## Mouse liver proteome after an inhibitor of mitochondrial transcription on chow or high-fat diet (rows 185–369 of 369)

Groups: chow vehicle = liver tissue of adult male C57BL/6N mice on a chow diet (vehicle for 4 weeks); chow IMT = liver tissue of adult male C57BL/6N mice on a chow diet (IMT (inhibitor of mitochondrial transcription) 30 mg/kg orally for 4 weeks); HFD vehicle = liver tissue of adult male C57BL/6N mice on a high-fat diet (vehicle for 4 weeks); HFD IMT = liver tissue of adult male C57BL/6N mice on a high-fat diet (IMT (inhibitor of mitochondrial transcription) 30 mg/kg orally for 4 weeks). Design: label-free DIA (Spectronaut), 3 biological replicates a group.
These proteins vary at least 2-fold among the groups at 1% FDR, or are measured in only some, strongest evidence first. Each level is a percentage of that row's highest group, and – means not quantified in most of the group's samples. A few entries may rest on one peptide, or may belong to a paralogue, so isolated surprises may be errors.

| gene | accession | chow vehicle | chow IMT | HFD vehicle | HFD IMT |
| --- | --- | --- | --- | --- | --- |
| Mt-Cyb | P00158 | 100 | 36 | 96 | 44 |
| Decr2 | Q9WV68 | 40 | 53 | 76 | 100 |
| Pex11a | Q9Z211 | 32 | 47 | 57 | 100 |
| Hibadh | Q99L13 | 40 | 91 | 43 | 100 |
| Mtnd1 | P03888 | 95 | 34 | 100 | 37 |
| Bckdhb | Q6P3A8 | 41 | 72 | 54 | 100 |
| Ndufa6 | Q9CQZ5 | 92 | 39 | 100 | 37 |
| Mtnd4 | P03911 | 82 | 31 | 100 | 29 |
| Etfdh | Q921G7 | 41 | 64 | 65 | 100 |
| Etfrf1 | Q91V16 | 37 | 69 | 37 | 100 |
| Gas2 | P11862 | 81 | 100 | 43 | 37 |
| Ndufb3 | Q9CQZ6 | 100 | 36 | 97 | 36 |
| Fam210b | Q9D8B6 | 40 | 73 | 45 | 100 |
| Cox7a1 | P56392 | 100 | 53 | 83 | 29 |
| Gpd2 | Q64521 | 45 | 75 | 60 | 100 |
| Pxmp4 | Q9JJW0 | 43 | 57 | 65 | 100 |
| Cpt1a | P97742 | 45 | 55 | 66 | 100 |
| Mup20 | Q5FW60 | 100 | 41 | 44 | 27 |
| Pam16 | Q9CQV1 | 49 | 96 | 49 | 100 |
| Ncbp2as2 | A0A0J9YTR2 | 29 | 71 | 45 | 100 |
| Dpp7 | Q9ET22 | 100 | 80 | 40 | 51 |
| Cyp2c70 | Q91W64 | 100 | 69 | 49 | 30 |
| Acsl4 | Q9QUJ7 | 79 | 100 | 41 | 65 |
| Mrps18b | Q99N84 | 100 | 45 | 95 | 33 |
| Acaa1b | Q8VCH0 | 33 | 77 | 66 | 100 |
| Me1 | P06801 | 82 | 100 | 47 | 30 |
| Scpep1 | Q920A5 | 100 | 81 | 43 | 63 |
| Acot13 | Q9CQR4 | 46 | 89 | 67 | 100 |
| Gstp3 | F6RWR5 | 33 | 82 | 100 | 44 |
| Mtnd5 | P03921 | 100 | 27 | 91 | 33 |
| Sqle | P52019 | 58 | 75 | 26 | 100 |
| Smim8 | Q9CQQ0 | 21 | 90 | 61 | 100 |
| Hadhb | Q99JY0 | 49 | 64 | 57 | 100 |
| Ethe1 | Q9DCM0 | 73 | 100 | 37 | 68 |
| Parl | Q5XJY4 | 45 | 83 | 58 | 100 |
| Sugct | Q7TNE1 | 40 | 66 | 59 | 100 |
| Iba57 | Q8CAK1 | 40 | 56 | 55 | 100 |
| Tsfm | Q9CZR8 | 52 | 97 | 48 | 100 |
| Pfkfb1 | P70266 | 78 | 87 | 100 | 34 |
| Suclg2 | Q9Z2I8 | 48 | 77 | 62 | 100 |
| Cadps | J3QJW3 | 34 | 54 | 57 | 100 |
| Alas2 | P08680 | 90 | 100 | 22 | 41 |
| Abcb7 | Q61102 | 53 | 78 | 47 | 100 |
| Letmd1 | Q924L1 | 59 | 87 | 46 | 100 |
| Ces2a | Q8QZR3 | 100 | 79 | 47 | 50 |
| Ctsf | Q9R013 | 100 | 67 | 43 | 63 |
| Manba | A0A0R4J092 | 100 | 78 | 44 | 55 |
| Ndufb5 | Q9CQH3 | 100 | 46 | 98 | 41 |
| Ndufs6 | P52503 | 99 | 38 | 100 | 38 |
| Mrpl15 | Q9CPR5 | 100 | 26 | 100 | 33 |
| Pitrm1 | Q8K411 | 44 | 85 | 68 | 100 |
| Pctp | Q5SV41 | 38 | 60 | 73 | 100 |
| Man2b2 | O54782 | 100 | 67 | 45 | 46 |
| Rmnd1 | Q8CI78 | 42 | 88 | 51 | 100 |
| Aldh4a1 | Q8CHT0 | 50 | 77 | 56 | 100 |
| Slc38a3 | Q9DCP2 | 100 | 89 | 51 | 44 |
| Apoa4 | P06728 | 39 | 52 | 80 | 100 |
| Tmem160 | Q9D938 | 71 | 99 | 44 | 100 |
| Slc30a9 | Q5IRJ6 | 44 | 88 | 49 | 100 |
| Dhtkd1 | A2ATU0 | 46 | 71 | 59 | 100 |
| Ndufa10 | Q99LC3 | 100 | 43 | 97 | 44 |
| Ndufaf4 | Q9D1H6 | 62 | 100 | 42 | 95 |
| Ndufs7 | Q9DC70 | 100 | 48 | 93 | 41 |
| Rtn4 | Q99P72 | 38 | 56 | 68 | 100 |
| Tmem126b | Q9D1R1 | 89 | 28 | 100 | 47 |
| Sdhc | Q9CZB0 | 53 | 90 | 49 | 100 |
| Ndufs3 | Q9DCT2 | 100 | 47 | 92 | 43 |
| Pkm | P52480 | 78 | 100 | 70 | 42 |
| Ndufaf3 | Q9JKL4 | 64 | 100 | 49 | 94 |
| Cdh1 | P09803 | 100 | 82 | 26 | 29 |
| Fmc1 | Q9CR13 | 48 | 96 | 38 | 100 |
| Eml2 | Q7TNG5 | 38 | 77 | 63 | 100 |
| Dnajc19 | Q9CQV7 | 46 | 88 | 51 | 100 |
| Agpat3 | Q9D517 | 49 | 51 | 81 | 100 |
| Mlycd | Q99J39 | 48 | 73 | 49 | 100 |
| Mgst3 | Q9CPU4 | 36 | 79 | 53 | 100 |
| Ehhadh | Q9DBM2 | 34 | 42 | 40 | 100 |
| Cbr4 | Q91VT4 | 49 | 76 | 59 | 100 |
| Fkbp11 | Q9D1M7 | 100 | 61 | 46 | 38 |
| Cyp4f13 | Q99N19 | 51 | 80 | 43 | 100 |
| Pld3 | O35405 | 100 | 68 | 46 | 47 |
| Uqcc5 | Q8C1Q6 | 34 | 70 | 33 | 100 |
| Acmsd | Q8R519 | 100 | 66 | 34 | 46 |
| Cpq | Q9WVJ3 | 100 | 83 | 50 | 50 |
| Lyrm2 | Q8R033 | 43 | 71 | 46 | 100 |
| Hsd17b11 | Q9EQ06 | 39 | 48 | 67 | 100 |
| Mcu | Q3UMR5 | 48 | 77 | 45 | 100 |
| Crot | Q9DC50 | 51 | 43 | 62 | 100 |
| Mars2 | Q499X9 | 57 | 100 | 40 | 98 |
| Cdo1 | P60334 | 37 | 100 | 100 | 97 |
| Hmgcl | P38060 | 49 | 74 | 64 | 100 |
| Pttg1ip | Q8R143 | 100 | 53 | 52 | 48 |
| Plin3 | Q9DBG5 | 84 | 67 | 100 | 41 |
| Ces2c | Q91WG0 | 100 | 41 | 43 | 42 |
| Fam210a | Q8BGY7 | 47 | 80 | 51 | 100 |
| Tpm2 | P58774 | 41 | 71 | 74 | 100 |
| Acox1 | Q9R0H0 | 44 | 64 | 76 | 100 |
| Msrb2 | Q78J03 | 46 | 78 | 58 | 100 |
| Sirt4 | Q8R216 | 37 | 60 | 28 | 100 |
| Neu1 | O35657 | 100 | 81 | 48 | 55 |
| Coa7 | Q921H9 | 50 | 87 | 54 | 100 |
| Ndufa9 | Q9DC69 | 84 | 41 | 100 | 50 |
| Acsm3 | Q3UNX5 | 49 | 78 | 73 | 100 |
| Etfa | Q99LC5 | 50 | 74 | 53 | 100 |
| Galns | Q571E4 | 100 | 63 | 35 | 44 |
| Ndufb11 | O09111 | 100 | 45 | 88 | 41 |
| Mmab | Q9D273 | 51 | 66 | 39 | 100 |
| Fabp2 | P55050 | 46 | 45 | 100 | 85 |
| Echdc3 | Q9D7J9 | 49 | 80 | 60 | 100 |
| Ogdh | Q60597 | 47 | 65 | 63 | 100 |
| Acaa1a | Q921H8 | 34 | 63 | 68 | 100 |
| Nhlrc3 | Q8CCH2 | 100 | 80 | 47 | 51 |
| Dmac2l | Q9CRA7 | 45 | 68 | 74 | 100 |
| Ptprf | A2A8L5 | 100 | 60 | 65 | 42 |
| Isca2 | Q9DCB8 | 50 | 85 | 62 | 100 |
| Cyp4a12a | Q91WL5 | 100 | 82 | 45 | 90 |
| Mrps10 | Q80ZK0 | 97 | 56 | 100 | 50 |
| Ugt2b1 | Q8R084 | 100 | 69 | 56 | 45 |
| Ap1m2 | Q9WVP1 | 95 | 45 | 100 | 47 |
| Smim1 | P0C8K7 | 100 | 90 | 40 | 43 |
| Mtfmt | Q9D799 | 55 | 90 | 46 | 100 |
| Pnpla8 | Q8K1N1 | 48 | 98 | 66 | 100 |
| Cd9 | P40240 | 83 | 100 | 50 | 48 |
| Orm1 | Q60590 | 100 | 99 | 56 | 35 |
| Adck1 | Q9D0L4 | 44 | 76 | 53 | 100 |
| Mrpl23 | O35972 | 100 | 43 | 90 | 42 |
| Tymp | Q99N42 | 42 | 58 | 100 | 83 |
| Mtres1 | Q9CQF4 | 58 | 100 | 50 | 81 |
| Srd5a1 | Q68FF9 | 100 | 60 | 44 | 43 |
| Nnt | Q61941 | 49 | 66 | 51 | 100 |
| Bola3 | Q8CEI1 | 39 | 72 | 41 | 100 |
| Smim20 | D3Z7Q2 | 49 | 83 | 58 | 100 |
| Nubpl | Q9CWD8 | 45 | 75 | 65 | 100 |
| Aacs | Q9D2R0 | 73 | 100 | 53 | 40 |
| Bco2 | Q99NF1 | 48 | 72 | 47 | 100 |
| Oma1 | Q9D8H7 | 45 | 89 | 64 | 100 |
| Acsl6 | Q91WC3 | 39 | 57 | 51 | 100 |
| Rrbp1 | Q99PL5 | 100 | 86 | 73 | 45 |
| Asb6 | Q91ZU1 | 49 | 55 | 58 | 100 |
| Sardh | Q99LB7 | 49 | 78 | 55 | 100 |
| Ndufs8 | Q8K3J1 | 100 | 50 | 92 | 49 |
| Cyp8b1 | O88962 | 55 | 68 | 50 | 100 |
| C1qbp | Q8R5L1 | 63 | 84 | 46 | 100 |
| Ncald | Q91X97 | 69 | 49 | 98 | 100 |
| Dhodh | O35435 | 59 | 92 | 49 | 100 |
| Sdf2l1 | Q9ESP1 | 100 | 55 | 60 | 44 |
| Pmvk | Q9D1G2 | 74 | 100 | 44 | 70 |
| Sdr39u1 | Q5M8N4 | 48 | 74 | 53 | 100 |
| Ndufa5 | Q9CPP6 | 100 | 47 | 93 | 50 |
| Sult1c2 | Q9D939 | 37 | 78 | 100 | 63 |
| Atpaf1 | Q811I0 | 49 | 79 | 57 | 100 |
| Uck1 | P52623 | 46 | 62 | 81 | 100 |
| Ppm1k | Q8BXN7 | 47 | 47 | 64 | 100 |
| Ca5a | P23589 | 48 | 72 | 47 | 100 |
| Pcx | E9QPD7 | 48 | 80 | 75 | 100 |
| Cyp2c40 | P56657 | 100 | 91 | 48 | 50 |
| Abhd11 | Q8K4F5 | 58 | 79 | 48 | 100 |
| Msmo1 | Q9CRA4 | 40 | 60 | 55 | 100 |
| Agmat | A2AS89 | 49 | 65 | 63 | 100 |
| Mup2 | P11589 | 100 | 43 | 42 | 44 |
| Bcs1l | Q9CZP5 | 58 | 86 | 48 | 100 |
| Serpina6 | Q06770 | 44 | 67 | 78 | 100 |
| Fads2 | Q9Z0R9 | 51 | 45 | 58 | 100 |
| Aass | Q99K67 | 47 | 74 | 55 | 100 |
| Cyp2c67 | Q569X9 | 100 | 95 | 50 | 47 |
| Ccdc90b | Q8C3X2 | 47 | 72 | 82 | 100 |
| Coq8a | Q60936 | 55 | 100 | 48 | 72 |
| TCAIM | Q66JZ4 | 66 | 99 | 48 | 100 |
| Acot9 | Q9R0X4 | 46 | 61 | 70 | 100 |
| Nmnat3 | Q99JR6 | 46 | 63 | 61 | 100 |
| Acss2 | Q9QXG4 | 76 | 100 | 45 | 53 |
| Hsd17b7 | O88736 | 42 | 45 | 45 | 100 |
| Pigr | O70570 | 67 | 47 | 100 | 85 |
| Bdh2 | Q8JZV9 | 79 | 100 | 56 | 48 |
| Ank1 | Q02357 | 50 | 100 | 48 | 78 |
| Pus10 | Q9D3U0 | 43 | 60 | 65 | 100 |
| Ttc19 | Q8CC21 | 49 | 75 | 67 | 100 |
| Mrpl13 | Q9D1P0 | 100 | 48 | 94 | 81 |
| C8a | Q8K182 | 100 | 74 | 63 | 46 |
| Hemk2 | Q6SKR2 | 48 | 74 | 72 | 100 |
| Cyp2c55 | Q9D816 | 100 | 63 | 47 | – |
| Hcrtr2 | P58308 | 63 | 80 | 49 | 100 |
| Bckdk | O55028 | 49 | 72 | 55 | 100 |
| Ndufaf1 | Q9CWX2 | 100 | 62 | 92 | 48 |
| Micu2 | Q8CD10 | 50 | 100 | 53 | 88 |